## Metabolites in lungs of male and female C3H/HeN and C57BL/6 mice given aurothioglucose or saline under hyperoxia or room air (reversed-phase negative mode)

Lungs were collected from adult mice of two inbred strains and both sexes that had been injected once with saline or aurothioglucose and then kept in room air or more than 95% oxygen for several days. Aurothioglucose, a gold compound, irreversibly inhibits thioredoxin reductase 1, the key enzyme of the thioredoxin system, one of the two main thiol-reducing systems alongside glutathione. Prolonged hyperoxia causes oxidative and inflammatory lung injury.

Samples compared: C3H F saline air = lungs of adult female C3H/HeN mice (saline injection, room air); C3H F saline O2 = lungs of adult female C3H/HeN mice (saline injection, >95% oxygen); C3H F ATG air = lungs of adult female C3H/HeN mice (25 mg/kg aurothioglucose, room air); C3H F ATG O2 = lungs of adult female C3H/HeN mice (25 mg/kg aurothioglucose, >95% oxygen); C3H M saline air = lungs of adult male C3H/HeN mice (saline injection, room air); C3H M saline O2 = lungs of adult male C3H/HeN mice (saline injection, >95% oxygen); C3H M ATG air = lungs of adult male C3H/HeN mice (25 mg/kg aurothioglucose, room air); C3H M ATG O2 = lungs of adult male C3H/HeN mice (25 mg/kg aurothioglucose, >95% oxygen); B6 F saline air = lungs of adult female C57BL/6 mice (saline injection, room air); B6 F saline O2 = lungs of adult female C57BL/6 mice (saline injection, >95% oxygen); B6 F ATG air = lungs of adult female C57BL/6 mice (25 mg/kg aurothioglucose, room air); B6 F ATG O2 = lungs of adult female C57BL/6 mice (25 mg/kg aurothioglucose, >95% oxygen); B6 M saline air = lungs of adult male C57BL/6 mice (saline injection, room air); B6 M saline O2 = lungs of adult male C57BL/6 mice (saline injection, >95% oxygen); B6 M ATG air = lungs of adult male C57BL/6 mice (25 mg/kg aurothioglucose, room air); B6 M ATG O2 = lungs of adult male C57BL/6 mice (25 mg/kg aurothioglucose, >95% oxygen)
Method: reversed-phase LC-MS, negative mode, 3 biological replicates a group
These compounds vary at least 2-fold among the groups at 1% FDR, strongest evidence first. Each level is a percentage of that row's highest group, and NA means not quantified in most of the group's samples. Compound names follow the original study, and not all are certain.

Metabolite,C3H F saline air,C3H F saline O2,C3H F ATG air,C3H F ATG O2,C3H M saline air,C3H M saline O2,C3H M ATG air,C3H M ATG O2,B6 F saline air,B6 F saline O2,B6 F ATG air,B6 F ATG O2,B6 M saline air,B6 M saline O2,B6 M ATG air,B6 M ATG O2
Cysteinesulfinic acid,66,27,75,54,28,42,31,43,51,4,33,8,100,15,46,23
Pantothenic acid,40,68,42,100,18,29,15,36,50,50,45,47,32,55,24,65
Xanthine,81,35,100,54,43,44,45,60,74,15,68,22,75,25,73,26
N-Acetylneuraminic acid,86,40,89,41,47,52,51,45,93,23,100,32,79,35,74,34
S-Adenosylhomocysteine,100,62,85,85,54,40,75,61,60,17,53,31,79,31,77,31
CTP,33,95,23,79,25,17,8,41,13,27,5,100,32,46,19,82
Gluconic acid,46,43,47,41,23,37,28,42,86,74,93,73,100,73,86,84
Hypoxanthine,65,71,79,85,77,69,73,100,48,17,43,37,54,38,47,45
3-Phosphoglyceric acid,72,40,75,77,39,32,14,40,82,10,90,38,100,20,31,60
Cystine,9,48,13,20,6,24,7,22,6,100,8,30,11,46,9,34
Lysine,59,100,68,73,23,53,36,57,10,25,10,20,10,40,12,67
Uridine,53,58,50,100,17,36,18,51,46,37,25,46,33,47,22,36
Ribose 5-phosphate,85,59,100,85,43,69,51,70,71,24,64,48,77,71,58,67
Serine,78,60,100,79,40,61,42,64,50,22,64,52,49,56,34,66
Glutamine,62,76,64,78,27,43,31,37,48,38,55,67,46,100,46,67
GMP,73,20,47,27,35,38,39,25,85,18,100,21,64,30,76,20
Aspartic acid,84,52,71,83,64,59,66,74,100,30,72,46,88,42,71,51
N-Acetylmethionine,51,35,100,59,23,30,26,40,50,36,59,54,46,33,44,48
Phenylalanine,72,82,100,78,40,70,43,65,31,76,38,90,35,67,32,57
Citramalic acid,87,65,92,73,65,81,66,86,88,31,82,54,100,56,77,57
IMP,48,39,40,45,35,38,24,47,100,24,61,22,54,20,62,28
N-Acetyllysine,52,22,59,33,14,37,25,32,29,27,100,33,20,29,55,25
Uracil,61,40,68,65,41,85,53,100,35,29,54,37,62,41,71,50
N-Acetylaspartic acid,100,34,84,44,53,51,50,58,46,51,40,23,45,17,35,19
CDP,66,100,45,86,34,44,32,66,53,65,47,74,65,60,39,58
Adenine,99,100,72,96,79,98,76,91,78,31,50,52,67,62,47,68
Uric acid,100,44,78,35,51,32,66,31,34,39,74,64,87,25,73,14
gamma-Linolenic acid,49,62,63,53,40,85,88,83,36,45,45,58,64,100,79,85
CMP,89,64,51,74,26,54,25,40,100,36,67,44,59,39,46,23
Histidine,74,91,87,100,47,93,50,82,59,71,51,98,56,83,45,66
Palmitoleic acid,63,78,94,62,48,80,83,99,38,53,51,62,62,100,69,78
Myristic acid,55,67,83,52,55,76,85,100,39,49,39,53,89,100,85,92
Imidazoleacetic acid,39,46,40,37,99,67,100,42,33,34,31,34,32,84,64,67
Diaminopimelic acid,65,42,60,56,25,38,60,100,61,27,50,48,40,41,56,26
Linoleic acid,50,67,68,60,49,86,78,76,46,53,55,73,72,93,85,100
Citrulline,70,100,58,70,46,57,41,64,53,35,48,70,52,64,39,51

Cystine, the oxidized disulfide form of cysteine, is higher in every hyperoxia group than in its room-air counterpart, consistent with a more oxidizing environment, while N-acetylneuraminic acid is lower under hyperoxia in most groups. Lysine is higher in C3H lungs than in C57BL/6 lungs in most matched groups, most markedly in females. Whole lung includes blood, so circulating metabolites contribute.